== Proteome of wild-type and rrp6Δ Saccharomyces cerevisiae in naive and galactose-primed states ==

Budding yeast (BY4741) were compared either naive, grown continuously in glucose, or primed, grown for 3 h in galactose and then 3 h back in glucose, and collected at the point of a second galactose exposure. Cells that have seen galactose before switch on the GAL genes faster, a form of transcriptional memory. Both wild-type cells and cells lacking RRP6 were sampled. RRP6 is a 3'–5' exonuclease of the nuclear RNA exosome, which degrades and processes nuclear RNAs.

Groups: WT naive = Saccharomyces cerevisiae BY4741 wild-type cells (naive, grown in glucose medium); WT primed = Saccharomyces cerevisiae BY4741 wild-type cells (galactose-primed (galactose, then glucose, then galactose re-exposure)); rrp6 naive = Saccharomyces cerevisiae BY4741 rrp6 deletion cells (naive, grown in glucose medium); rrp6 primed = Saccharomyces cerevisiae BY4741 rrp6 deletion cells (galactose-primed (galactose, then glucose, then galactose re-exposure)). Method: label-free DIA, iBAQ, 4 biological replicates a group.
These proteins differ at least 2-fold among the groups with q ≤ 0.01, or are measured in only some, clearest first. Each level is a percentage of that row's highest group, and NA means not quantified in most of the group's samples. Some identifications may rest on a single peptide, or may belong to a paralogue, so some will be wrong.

GLC3 (1,4-alpha-glucan-branching enzyme): WT naive = 21, WT primed = 100, rrp6 naive = 3, rrp6 primed = 80; ALD4 (Potassium-activated aldehyde dehydrogenase, mitochondrial): WT naive = 9, WT primed = 100, rrp6 naive = 8, rrp6 primed = 86; HXT6 (High-affinity hexose transporter HXT6): WT naive = 5, WT primed = 100, rrp6 naive = 4, rrp6 primed = 82; DCS2 (Inactive diphosphatase DCS2): WT naive = 3, WT primed = 100, rrp6 naive = 2, rrp6 primed = 70; HSP12 (12 kDa heat shock protein): WT naive = 5, WT primed = 100, rrp6 naive = 3, rrp6 primed = 69; GAL1 (Galactokinase): WT naive = 5, WT primed = 100, rrp6 naive = 2, rrp6 primed = 99; SOL4 (6-phosphogluconolactonase 4): WT naive = 10, WT primed = 100, rrp6 naive = 1, rrp6 primed = 71; GDB1 (Glycogen debranching enzyme): WT naive = 11, WT primed = 100, rrp6 naive = 6, rrp6 primed = 81; ADH2 (Alcohol dehydrogenase 2): WT naive = 14, WT primed = 100, rrp6 naive = 8, rrp6 primed = 73; GYP5 (GTPase-activating protein GYP5): WT naive = 99, WT primed = 100, rrp6 naive = 8, rrp6 primed = 12; GCY1 (Glycerol 2-dehydrogenase (NADP(+))): WT naive = 6, WT primed = 100, rrp6 naive = 6, rrp6 primed = 98; RRP6 (Exosome complex exonuclease RRP6): WT naive = 100, WT primed = 98, rrp6 naive = 9, rrp6 primed = 8; GAL7 (Galactose-1-phosphate uridylyltransferase): WT naive = 13, WT primed = 100, rrp6 naive = <1, rrp6 primed = 97; YNR034W-A (Uncharacterized protein YNR034W-A): WT naive = 6, WT primed = 100, rrp6 naive = 11, rrp6 primed = 52; GAL10 (Bifunctional protein GAL10): WT naive = 4, WT primed = 100, rrp6 naive = 4, rrp6 primed = 83; YNL040W (Putative alanyl-tRNA editing protein alaX): WT naive = 96, WT primed = 100, rrp6 naive = <1, rrp6 primed = 2; COX2 (Cytochrome c oxidase subunit 2): WT naive = 8, WT primed = 15, rrp6 naive = 45, rrp6 primed = 100; SNZ1 (Pyridoxal 5'-phosphate synthase subunit SNZ1): WT naive = 5, WT primed = 73, rrp6 naive = 23, rrp6 primed = 100; PDH1 (Probable 2-methylcitrate dehydratase): WT naive = 17, WT primed = 100, rrp6 naive = 17, rrp6 primed = 70; HXK1 (Hexokinase-1): WT naive = 31, WT primed = 100, rrp6 naive = 23, rrp6 primed = 80; ACS1 (Acetyl-coenzyme A synthetase 1): WT naive = 10, WT primed = 100, rrp6 naive = 8, rrp6 primed = 80.
YNL194C (Uncharacterized plasma membrane protein YNL194C): WT naive = 2, WT primed = 96, rrp6 naive = NA, rrp6 primed = 100; RTN2 (Reticulon-like protein 2): WT naive = 8, WT primed = 100, rrp6 naive = 5, rrp6 primed = 74; SUC2 (Invertase 2): WT naive = 23, WT primed = 76, rrp6 naive = 25, rrp6 primed = 100; AIM17 (Probable oxidoreductase AIM17): WT naive = 31, WT primed = 100, rrp6 naive = 27, rrp6 primed = 92; TKL2 (Transketolase 2): WT naive = 3, WT primed = 100, rrp6 naive = 6, rrp6 primed = 55; HBT1 (Protein HBT1): WT naive = 20, WT primed = 100, rrp6 naive = 23, rrp6 primed = 51; AAD16 (Putative aryl-alcohol dehydrogenase AAD16): WT naive = 8, WT primed = 36, rrp6 naive = 50, rrp6 primed = 100; PEX14 (Peroxisomal membrane protein PEX14): WT naive = 99, WT primed = 100, rrp6 naive = 24, rrp6 primed = 47; ECM4 (Glutathione S-transferase omega-like 2): WT naive = 50, WT primed = 100, rrp6 naive = 19, rrp6 primed = 50; UIP4 (ULP1-interacting protein 4): WT naive = 5, WT primed = 100, rrp6 naive = 14, rrp6 primed = 55; YMR196W (Uncharacterized protein YMR196W): WT naive = 33, WT primed = 100, rrp6 naive = 24, rrp6 primed = 91; PGM2 (Phosphoglucomutase 2): WT naive = 32, WT primed = 100, rrp6 naive = 26, rrp6 primed = 78; STF2 (ATPase-stabilizing factor 15 kDa protein): WT naive = 27, WT primed = 100, rrp6 naive = 17, rrp6 primed = 54; GPH1 (Glycogen phosphorylase): WT naive = 13, WT primed = 100, rrp6 naive = 24, rrp6 primed = 65; DIA1 (Protein DIA1): WT naive = 17, WT primed = 17, rrp6 naive = 100, rrp6 primed = 49; APE1 (Vacuolar aminopeptidase 1): WT naive = 70, WT primed = 100, rrp6 naive = 18, rrp6 primed = 35; RTC3 (Restriction of telomere capping protein 3): WT naive = 29, WT primed = 100, rrp6 naive = 23, rrp6 primed = 60; ATH1 (Periplasmic acid trehalase ATH1): WT naive = 27, WT primed = 100, rrp6 naive = 13, rrp6 primed = 80; YHR202W (Uncharacterized protein YHR202W): WT naive = 73, WT primed = 100, rrp6 naive = 5, rrp6 primed = 26; SPS19 (Peroxisomal 2,4-dienoyl-CoA reductase SPS19 [(3E)-enoyl-CoA-producing]): WT naive = 12, WT primed = 100, rrp6 naive = 4, rrp6 primed = 70; BDH1 ((R,R)-butanediol dehydrogenase): WT naive = 51, WT primed = 100, rrp6 naive = 32, rrp6 primed = 78.
NAB2 (Nuclear polyadenylated RNA-binding protein NAB2): WT naive = 37, WT primed = 32, rrp6 naive = 100, rrp6 primed = 99; GLK1 (Glucokinase-1): WT naive = 44, WT primed = 100, rrp6 naive = 30, rrp6 primed = 76; TMT1 (Trans-aconitate 3-methyltransferase): WT naive = 51, WT primed = 100, rrp6 naive = 14, rrp6 primed = 19; MHO1 (MEMO1 family protein MHO1): WT naive = 14, WT primed = 94, rrp6 naive = 16, rrp6 primed = 100; BNA6 (Nicotinate-nucleotide pyrophosphorylase [carboxylating]): WT naive = 88, WT primed = 100, rrp6 naive = 32, rrp6 primed = 47; HSP26 (Heat shock protein 26): WT naive = 23, WT primed = 100, rrp6 naive = 22, rrp6 primed = 59; GOR1 (Glyoxylate reductase 1): WT naive = 47, WT primed = 100, rrp6 naive = 33, rrp6 primed = 96; GCV1 (Aminomethyltransferase, mitochondrial): WT naive = 31, WT primed = 65, rrp6 naive = 63, rrp6 primed = 100; TFB6 (General transcription and DNA repair factor IIH subunit TFB6): WT naive = 78, WT primed = 100, rrp6 naive = 15, rrp6 primed = 44; RBL2 (Tubulin-specific chaperone A): WT naive = 89, WT primed = 80, rrp6 naive = 100, rrp6 primed = 30; FMP40 (Protein adenylyltransferase SelO, mitochondrial): WT naive = 57, WT primed = 100, rrp6 naive = 15, rrp6 primed = 51; AMS1 (Alpha-mannosidase): WT naive = 42, WT primed = 100, rrp6 naive = 19, rrp6 primed = 59; GUT2 (Glycerol-3-phosphate dehydrogenase, mitochondrial): WT naive = 21, WT primed = 79, rrp6 naive = 37, rrp6 primed = 100; GDH2 (NAD-specific glutamate dehydrogenase): WT naive = 33, WT primed = 80, rrp6 naive = 51, rrp6 primed = 100; CTP1 (Tricarboxylate transport protein): WT naive = 19, WT primed = 30, rrp6 naive = 100, rrp6 primed = 92; NPY1 (NAD-capped RNA hydrolase NPY1): WT naive = 89, WT primed = 100, rrp6 naive = 30, rrp6 primed = 49; YPL245W (Uncharacterized protein YPL245W): WT naive = 39, WT primed = 33, rrp6 naive = 100, rrp6 primed = 86; ARG3 (Ornithine carbamoyltransferase): WT naive = 11, WT primed = 100, rrp6 naive = 36, rrp6 primed = 72; SPE1 (Ornithine decarboxylase): WT naive = 54, WT primed = 100, rrp6 naive = 21, rrp6 primed = 33; ACO1 (Aconitate hydratase, mitochondrial): WT naive = 100, WT primed = 75, rrp6 naive = 40, rrp6 primed = 37; FMP16 (Protein FMP16, mitochondrial): WT naive = 6, WT primed = 100, rrp6 naive = 7, rrp6 primed = 7.
YCL049C (Uncharacterized protein YCL049C): WT naive = 37, WT primed = 25, rrp6 naive = 100, rrp6 primed = 65; PTR2 (Peptide transporter PTR2): WT naive = 100, WT primed = 40, rrp6 naive = 73, rrp6 primed = 5; PET10 (Protein PET10): WT naive = 33, WT primed = 88, rrp6 naive = 53, rrp6 primed = 100; YLR149C (Uncharacterized protein YLR149C): WT naive = 30, WT primed = 100, rrp6 naive = 13, rrp6 primed = 98; TMA17 (Translation machinery-associated protein 17): WT naive = 45, WT primed = 100, rrp6 naive = 29, rrp6 primed = 65; SDH1 (Succinate dehydrogenase [ubiquinone] flavoprotein subunit, mitochondrial): WT naive = 33, WT primed = 71, rrp6 naive = 36, rrp6 primed = 100; ARG1 (Argininosuccinate synthase): WT naive = 40, WT primed = 100, rrp6 naive = 50, rrp6 primed = 62; GCV2 (Glycine dehydrogenase (decarboxylating), mitochondrial): WT naive = 38, WT primed = 68, rrp6 naive = 65, rrp6 primed = 100; GSC2 (1,3-beta-glucan synthase component GSC2): WT naive = 28, WT primed = 59, rrp6 naive = 100, rrp6 primed = 74; GRX4 (Monothiol glutaredoxin-4): WT naive = 90, WT primed = 100, rrp6 naive = 31, rrp6 primed = 51; YML131W (Uncharacterized membrane protein YML131W): WT naive = 41, WT primed = 89, rrp6 naive = 46, rrp6 primed = 100; NCE103 (Carbonic anhydrase): WT naive = 15, WT primed = 93, rrp6 naive = 21, rrp6 primed = 100; FIT2 (Facilitator of iron transport 2): WT naive = 14, WT primed = 100, rrp6 naive = 19, rrp6 primed = 46; NRD1 (Protein NRD1): WT naive = 37, WT primed = 36, rrp6 naive = 95, rrp6 primed = 100; CYB2 (L-lactate dehydrogenase (cytochrome)): WT naive = 43, WT primed = 100, rrp6 naive = 34, rrp6 primed = 68; GSY1 (Glycogen [starch] synthase isoform 1): WT naive = 37, WT primed = 100, rrp6 naive = 20, rrp6 primed = 98; OAC1 (Mitochondrial oxaloacetate transport protein): WT naive = 39, WT primed = 59, rrp6 naive = 83, rrp6 primed = 100; SDH6 (Succinate dehydrogenase assembly factor 1, mitochondrial): WT naive = 19, WT primed = 52, rrp6 naive = 85, rrp6 primed = 100; HXT3 (Low-affinity glucose transporter HXT3): WT naive = 100, WT primed = 47, rrp6 naive = 83, rrp6 primed = 44; FAA2 (Long-chain-fatty-acid--CoA ligase 2): WT naive = 15, WT primed = 100, rrp6 naive = 7, rrp6 primed = 78; SFT1 (Protein transport protein SFT1): WT naive = 94, WT primed = 100, rrp6 naive = 21, rrp6 primed = 43.
VAR1 (Small ribosomal subunit protein uS3m): WT naive = 15, WT primed = 21, rrp6 naive = 100, rrp6 primed = 76; ACB1 (Acyl-CoA-binding protein): WT naive = 90, WT primed = 98, rrp6 naive = 100, rrp6 primed = 37; NCR1 (NPC intracellular sterol transporter 1-related protein 1): WT naive = 98, WT primed = 100, rrp6 naive = 35, rrp6 primed = 54; PDR12 (ATP-dependent permease PDR12): WT naive = 44, WT primed = 97, rrp6 naive = 44, rrp6 primed = 100; PHO5 (Repressible acid phosphatase): WT naive = 97, WT primed = 100, rrp6 naive = 18, rrp6 primed = 41; PPN2 (Zinc-dependent endopolyphosphatase): WT naive = 100, WT primed = 33, rrp6 naive = 60, rrp6 primed = 30; EFM3 (Protein-lysine N-methyltransferase EFM3): WT naive = 94, WT primed = 100, rrp6 naive = 38, rrp6 primed = 49; ADR1 (Regulatory protein ADR1): WT naive = 59, WT primed = 100, rrp6 naive = 26, rrp6 primed = 58; HXT1 (Low-affinity glucose transporter HXT1): WT naive = 100, WT primed = 62, rrp6 naive = 65, rrp6 primed = 43; POX1 (Acyl-coenzyme A oxidase): WT naive = 26, WT primed = 100, rrp6 naive = 22, rrp6 primed = 85; UPS1 (Protein UPS1, mitochondrial): WT naive = 100, WT primed = 61, rrp6 naive = 52, rrp6 primed = 24; ATF2 (Alcohol O-acetyltransferase 2): WT naive = 63, WT primed = 37, rrp6 naive = 100, rrp6 primed = 72; MCR1 (NADH-cytochrome b5 reductase 2): WT naive = 64, WT primed = 100, rrp6 naive = 38, rrp6 primed = 66; GPM2 (Phosphoglycerate mutase 2): WT naive = 44, WT primed = 100, rrp6 naive = 41, rrp6 primed = 92; YMR090W (UPF0659 protein YMR090W): WT naive = 47, WT primed = 100, rrp6 naive = 28, rrp6 primed = 92; URA10 (Orotate phosphoribosyltransferase 2): WT naive = NA, WT primed = 100, rrp6 naive = 8, rrp6 primed = 8; YDL199C (Putative metabolite transport protein YDL199C): WT naive = 43, WT primed = 100, rrp6 naive = 14, rrp6 primed = 53; PRX1 (Peroxiredoxin PRX1, mitochondrial): WT naive = 47, WT primed = 89, rrp6 naive = 67, rrp6 primed = 100; LSC2 (Succinate--CoA ligase [ADP-forming] subunit beta, mitochondrial): WT naive = 50, WT primed = 100, rrp6 naive = 46, rrp6 primed = 84; CYC7 (Cytochrome c isoform 2): WT naive = 30, WT primed = 100, rrp6 naive = 22, rrp6 primed = 92; AAP1 (Alanine/arginine aminopeptidase): WT naive = 100, WT primed = 64, rrp6 naive = 75, rrp6 primed = 49.
ARG8 (Acetylornithine aminotransferase, mitochondrial): WT naive = 44, WT primed = 82, rrp6 naive = 61, rrp6 primed = 100; YNL134C (Uncharacterized protein YNL134C): WT naive = 76, WT primed = 100, rrp6 naive = 40, rrp6 primed = 54; ATG32 (Autophagy-related protein 32): WT naive = 51, WT primed = 100, rrp6 naive = 28, rrp6 primed = 79; OM45 (Mitochondrial outer membrane protein OM45): WT naive = 23, WT primed = 100, rrp6 naive = 24, rrp6 primed = 87; COX4 (Cytochrome c oxidase subunit 4, mitochondrial): WT naive = 39, WT primed = 61, rrp6 naive = 52, rrp6 primed = 100; COX13 (Cytochrome c oxidase subunit 13, mitochondrial): WT naive = 40, WT primed = 44, rrp6 naive = 51, rrp6 primed = 100; RPL29 (Large ribosomal subunit protein eL29): WT naive = 100, WT primed = 42, rrp6 naive = 88, rrp6 primed = 36; TY1A-ML1 (Transposon Ty1-ML1 Gag polyprotein): WT naive = 38, WT primed = 56, rrp6 naive = 54, rrp6 primed = 100; QCR7 (Cytochrome b-c1 complex subunit 7, mitochondrial): WT naive = 44, WT primed = 62, rrp6 naive = 45, rrp6 primed = 100; CYT1 (Cytochrome c1, heme protein, mitochondrial): WT naive = 46, WT primed = 82, rrp6 naive = 42, rrp6 primed = 100; YGP1 (Protein YGP1): WT naive = 60, WT primed = 100, rrp6 naive = 37, rrp6 primed = 66; AFI1 (ARF3-interacting protein 1): WT naive = 29, WT primed = 59, rrp6 naive = 62, rrp6 primed = 100; ECI1 (3,2-trans-enoyl-CoA isomerase): WT naive = 37, WT primed = 100, rrp6 naive = 15, rrp6 primed = 78; TAD2 (tRNA-specific adenosine deaminase subunit TAD2): WT naive = 42, WT primed = 42, rrp6 naive = 97, rrp6 primed = 100; REE1 (Regulation of enolase protein 1): WT naive = 47, WT primed = 97, rrp6 naive = 65, rrp6 primed = 100; MGR2 (Protein MGR2): WT naive = 71, WT primed = 100, rrp6 naive = 46, rrp6 primed = 20; ZRT1 (Zinc-regulated transporter 1): WT naive = 31, WT primed = 50, rrp6 naive = 55, rrp6 primed = 100; COA4 (Cytochrome oxidase assembly factor 4): WT naive = 100, WT primed = 66, rrp6 naive = 67, rrp6 primed = 29; YOR289W (Uncharacterized protein YOR289W): WT naive = 25, WT primed = 92, rrp6 naive = 41, rrp6 primed = 100; DLD1 (D-lactate dehydrogenase [cytochrome] 1, mitochondrial): WT naive = 39, WT primed = 100, rrp6 naive = 42, rrp6 primed = 85; CIT2 (Citrate synthase, peroxisomal): WT naive = 75, WT primed = 100, rrp6 naive = 47, rrp6 primed = 56.
EXO5 (Exonuclease V, mitochondrial): WT naive = 30, WT primed = 19, rrp6 naive = 81, rrp6 primed = 100; LAP3 (Cysteine proteinase 1, mitochondrial): WT naive = 52, WT primed = 100, rrp6 naive = 44, rrp6 primed = 81; RNY1 (Ribonuclease T2-like): WT naive = 57, WT primed = 100, rrp6 naive = 47, rrp6 primed = 87; SDH2 (Succinate dehydrogenase [ubiquinone] iron-sulfur subunit, mitochondrial): WT naive = 33, WT primed = 81, rrp6 naive = 31, rrp6 primed = 100; PBI2 (Protease B inhibitor 2): WT naive = 41, WT primed = 100, rrp6 naive = 39, rrp6 primed = 53; CRG1 (Probable S-adenosylmethionine-dependent methyltransferase CRG1): WT naive = 35, WT primed = 78, rrp6 naive = 76, rrp6 primed = 100; ZTA1 (Probable quinone oxidoreductase): WT naive = 68, WT primed = 100, rrp6 naive = 46, rrp6 primed = 68; EMP46 (Protein EMP46): WT naive = 50, WT primed = 100, rrp6 naive = 38, rrp6 primed = 85; FOX2 (Peroxisomal hydratase-dehydrogenase-epimerase): WT naive = 27, WT primed = 100, rrp6 naive = 17, rrp6 primed = 57; ATP17 (ATP synthase subunit f, mitochondrial): WT naive = 47, WT primed = 65, rrp6 naive = 79, rrp6 primed = 100; YER079W (Uncharacterized protein YER079W): WT naive = 38, WT primed = 100, rrp6 naive = 17, rrp6 primed = 28; RIP1 (Cytochrome b-c1 complex subunit Rieske, mitochondrial): WT naive = 45, WT primed = 69, rrp6 naive = 51, rrp6 primed = 100; XKS1 (Xylulose kinase): WT naive = 79, WT primed = 100, rrp6 naive = 32, rrp6 primed = 61; PIC2 (Mitochondrial phosphate carrier protein 2): WT naive = 43, WT primed = 77, rrp6 naive = 51, rrp6 primed = 100; YBR085C-A (Uncharacterized protein YBR085C-A): WT naive = 51, WT primed = 100, rrp6 naive = 60, rrp6 primed = 41; BMT2 (25S rRNA (adenine(2142)-N(1))-methyltransferase): WT naive = 27, WT primed = 48, rrp6 naive = 79, rrp6 primed = 100; NDI1 (Rotenone-insensitive NADH-ubiquinone oxidoreductase, mitochondrial): WT naive = 59, WT primed = 93, rrp6 naive = 44, rrp6 primed = 100; MRX9 (MIOREX complex component 9): WT naive = 36, WT primed = 51, rrp6 naive = 57, rrp6 primed = 100; GIP2 (GLC7-interacting protein 2): WT naive = 33, WT primed = 100, rrp6 naive = 20, rrp6 primed = 76; COX17 (Cytochrome c oxidase copper chaperone): WT naive = 68, WT primed = 100, rrp6 naive = 72, rrp6 primed = 20; MSN4 (Zinc finger protein MSN4): WT naive = 83, WT primed = 100, rrp6 naive = 22, rrp6 primed = 86.
COQ9 (Ubiquinone biosynthesis protein COQ9, mitochondrial): WT naive = 40, WT primed = 62, rrp6 naive = 65, rrp6 primed = 100; TIS11 (mRNA decay factor CTH2): WT naive = 47, WT primed = 100, rrp6 naive = 51, rrp6 primed = 21; YLR352W (F-box protein YLR352W): WT naive = 75, WT primed = 34, rrp6 naive = 100, rrp6 primed = 22; ECM15 (UPF0045 protein ECM15): WT naive = 24, WT primed = 18, rrp6 naive = 31, rrp6 primed = 100; GSY2 (Glycogen [starch] synthase isoform 2): WT naive = 45, WT primed = 100, rrp6 naive = 23, rrp6 primed = 66; RSM28 (Small ribosomal subunit protein mS46): WT naive = 45, WT primed = 57, rrp6 naive = 77, rrp6 primed = 100; DOT6 (Transcriptional regulatory protein DOT6): WT naive = 100, WT primed = 86, rrp6 naive = 50, rrp6 primed = 49; DHR2 (Probable ATP-dependent RNA helicase DHR2): WT naive = 49, WT primed = 79, rrp6 naive = 64, rrp6 primed = 100; CIN1 (Chromosome instability protein 1): WT naive = 20, WT primed = 32, rrp6 naive = 49, rrp6 primed = 100; PRB1 (Cerevisin): WT naive = 49, WT primed = 100, rrp6 naive = 68, rrp6 primed = 94; POM33 (Pore membrane protein of 33 kDa): WT naive = 73, WT primed = 100, rrp6 naive = 43, rrp6 primed = 77; CAT2 (Carnitine O-acetyltransferase, mitochondrial): WT naive = 39, WT primed = 100, rrp6 naive = 42, rrp6 primed = 94; MSC1 (Meiotic sister chromatid recombination protein 1): WT naive = 29, WT primed = 100, rrp6 naive = 21, rrp6 primed = 74; GAD1 (Glutamate decarboxylase): WT naive = 57, WT primed = 100, rrp6 naive = 33, rrp6 primed = 65; PET309 (Mitochondrial COX1 translation regulator PET309): WT naive = 100, WT primed = 97, rrp6 naive = 18, rrp6 primed = 69; AAC3 (ADP,ATP carrier protein 3): WT naive = 62, WT primed = 38, rrp6 naive = 100, rrp6 primed = 74; VAC17 (vacuole-related protein 17): WT naive = 100, WT primed = 63, rrp6 naive = 34, rrp6 primed = 37; YPL109C (ABC1 family protein YPL109C, mitochondrial): WT naive = 24, WT primed = 60, rrp6 naive = 34, rrp6 primed = 100; TES1 (Peroxisomal acyl-coenzyme A thioester hydrolase 1): WT naive = 68, WT primed = 100, rrp6 naive = 43, rrp6 primed = 68; BAR1 (Barrierpepsin): WT naive = 100, WT primed = 62, rrp6 naive = 76, rrp6 primed = 48; QDR2 (Quinidine resistance protein 2): WT naive = 58, WT primed = 45, rrp6 naive = 100, rrp6 primed = 69.
YIP1 (Protein transport protein YIP1): WT naive = 42, WT primed = 44, rrp6 naive = 56, rrp6 primed = 100; RTK1 (Probable serine/threonine-protein kinase RTK1): WT naive = 63, WT primed = 100, rrp6 naive = 33, rrp6 primed = 56; HER1 (HMG2-induced ER-remodeling protein 1): WT naive = 97, WT primed = 100, rrp6 naive = 35, rrp6 primed = 68; YGR127W (Uncharacterized protein YGR127W): WT naive = 50, WT primed = 100, rrp6 naive = 37, rrp6 primed = 87; RPL39 (Large ribosomal subunit protein eL39): WT naive = 100, WT primed = 62, rrp6 naive = 82, rrp6 primed = 44; YMR160W (Uncharacterized protein YMR160W): WT naive = 64, WT primed = 100, rrp6 naive = 43, rrp6 primed = 70; GPI14 (GPI mannosyltransferase 1): WT naive = 98, WT primed = 100, rrp6 naive = 47, rrp6 primed = 66; ATG19 (Autophagy-related protein 19): WT naive = 100, WT primed = 70, rrp6 naive = 66, rrp6 primed = 45; YLR177W (Uncharacterized protein YLR177W): WT naive = 68, WT primed = 100, rrp6 naive = 42, rrp6 primed = 82; PHO89 (Phosphate permease PHO89): WT naive = 44, WT primed = 100, rrp6 naive = 60, rrp6 primed = 78; COQ10 (Coenzyme Q-binding protein COQ10, mitochondrial): WT naive = 57, WT primed = 37, rrp6 naive = 100, rrp6 primed = 78; SAY1 (Steryl acetyl hydrolase 1): WT naive = 98, WT primed = 100, rrp6 naive = 52, rrp6 primed = 40; UGA1 (4-aminobutyrate aminotransferase): WT naive = 75, WT primed = 100, rrp6 naive = 46, rrp6 primed = 69; SNA2 (Protein SNA2): WT naive = 47, WT primed = 96, rrp6 naive = 80, rrp6 primed = 100; TFS1 (Carboxypeptidase Y inhibitor): WT naive = 37, WT primed = 100, rrp6 naive = 45, rrp6 primed = 99; CBS2 (Cytochrome B translational activator CBS2): WT naive = 35, WT primed = 28, rrp6 naive = 46, rrp6 primed = 100; HHO1 (Histone H1): WT naive = 100, WT primed = 73, rrp6 naive = 57, rrp6 primed = 48; YJR096W (Uncharacterized oxidoreductase YJR096W): WT naive = 69, WT primed = 100, rrp6 naive = 31, rrp6 primed = 56; DDR48 (Stress protein DDR48): WT naive = 82, WT primed = 100, rrp6 naive = 47, rrp6 primed = 59; BUD9 (Bud site selection protein 9): WT naive = 50, WT primed = 35, rrp6 naive = 60, rrp6 primed = 100; AIM24 (Altered inheritance of mitochondria protein 24, mitochondrial): WT naive = 100, WT primed = 88, rrp6 naive = 78, rrp6 primed = 44.
NDE2 (External NADH-ubiquinone oxidoreductase 2, mitochondrial): WT naive = 49, WT primed = 100, rrp6 naive = 45, rrp6 primed = 78; PAI3 (Protease A inhibitor 3): WT naive = NA, WT primed = 100, rrp6 naive = NA, rrp6 primed = 30; COX5B (Cytochrome c oxidase subunit 5B, mitochondrial): WT naive = 48, WT primed = 54, rrp6 naive = 60, rrp6 primed = 100; CCC2 (Copper-transporting ATPase): WT naive = 100, WT primed = 97, rrp6 naive = 87, rrp6 primed = 45; YIL055C (Uncharacterized protein YIL055C): WT naive = 44, WT primed = 88, rrp6 naive = 51, rrp6 primed = 100; AIM41 (Altered inheritance of mitochondria protein 41, mitochondrial): WT naive = 58, WT primed = 100, rrp6 naive = 49, rrp6 primed = 75; LRP1 (Exosome complex protein LRP1): WT naive = 100, WT primed = 94, rrp6 naive = 36, rrp6 primed = 47; GAL80 (Galactose/lactose metabolism regulatory protein GAL80): WT naive = 44, WT primed = 85, rrp6 naive = 56, rrp6 primed = 100; YMC1 (Mitochondrial glycine transporter YMC1): WT naive = 45, WT primed = 54, rrp6 naive = 94, rrp6 primed = 100; FRE7 (Ferric/cupric reductase transmembrane component 7): WT naive = 87, WT primed = 100, rrp6 naive = 47, rrp6 primed = 60; OAR1 (3-oxoacyl-[acyl-carrier-protein] reductase): WT naive = 83, WT primed = 100, rrp6 naive = 58, rrp6 primed = 46; JAC1 (J-type co-chaperone JAC1, mitochondrial): WT naive = 87, WT primed = 100, rrp6 naive = 40, rrp6 primed = 66; RRN3 (RNA polymerase I-specific transcription initiation factor RRN3): WT naive = 76, WT primed = 45, rrp6 naive = 94, rrp6 primed = 100; DSS1 (Exoribonuclease II, mitochondrial): WT naive = 39, WT primed = 80, rrp6 naive = 67, rrp6 primed = 100; YPS1 (Aspartic proteinase 3): WT naive = 43, WT primed = 72, rrp6 naive = 100, rrp6 primed = 73; ESL2 (EST/SMG-like protein 2): WT naive = 45, WT primed = 90, rrp6 naive = 56, rrp6 primed = 100; DLT1 (Defect at low temperature protein 1): WT naive = 100, WT primed = NA, rrp6 naive = 41, rrp6 primed = NA; SLD5 (DNA replication complex GINS protein SLD5): WT naive = NA, WT primed = NA, rrp6 naive = 40, rrp6 primed = 100; YGL117W (Uncharacterized protein YGL117W): WT naive = 46, WT primed = 85, rrp6 naive = 93, rrp6 primed = 100; PEP3 (Vacuolar membrane protein PEP3): WT naive = 44, WT primed = 100, rrp6 naive = 83, rrp6 primed = 81; ARF2 (ADP-ribosylation factor 2): WT naive = 83, WT primed = 100, rrp6 naive = 47, rrp6 primed = 59.
MIP1 (DNA polymerase gamma): WT naive = 100, WT primed = 68, rrp6 naive = 68, rrp6 primed = 50; ISU2 (Iron sulfur cluster assembly protein 2, mitochondrial): WT naive = 52, WT primed = 50, rrp6 naive = 100, rrp6 primed = 70; OPI3 (Phosphatidyl-N-methylethanolamine N-methyltransferase): WT naive = 45, WT primed = 100, rrp6 naive = 44, rrp6 primed = 66; PRM4 (Pheromone-regulated membrane protein 4): WT naive = 94, WT primed = 100, rrp6 naive = 91, rrp6 primed = 50; YJL206C (Putative transcriptional regulatory protein YJL206C): WT naive = 45, WT primed = 87, rrp6 naive = 76, rrp6 primed = 100; POL4 (DNA polymerase IV): WT naive = 90, WT primed = 100, rrp6 naive = 56, rrp6 primed = 49; LOT5 (Protein LOT5): WT naive = 100, WT primed = 76, rrp6 naive = 49, rrp6 primed = 67.

The galactose enzymes GAL1, GAL7 and GAL10 are highest in primed cells of both strains, as are glucose-repressed proteins such as ADH2, ACS1, ALD4, HXT6 and the glycogen enzymes GLC3 and GDB1, in line with their persistence from the earlier galactose phase. RRP6 remains below a tenth of its wild-type level in the deletion strain. A few proteins, such as GYP5 and YNL040W, differ between strains in both states, which may reflect background differences in the deletion strain rather than loss of RRP6.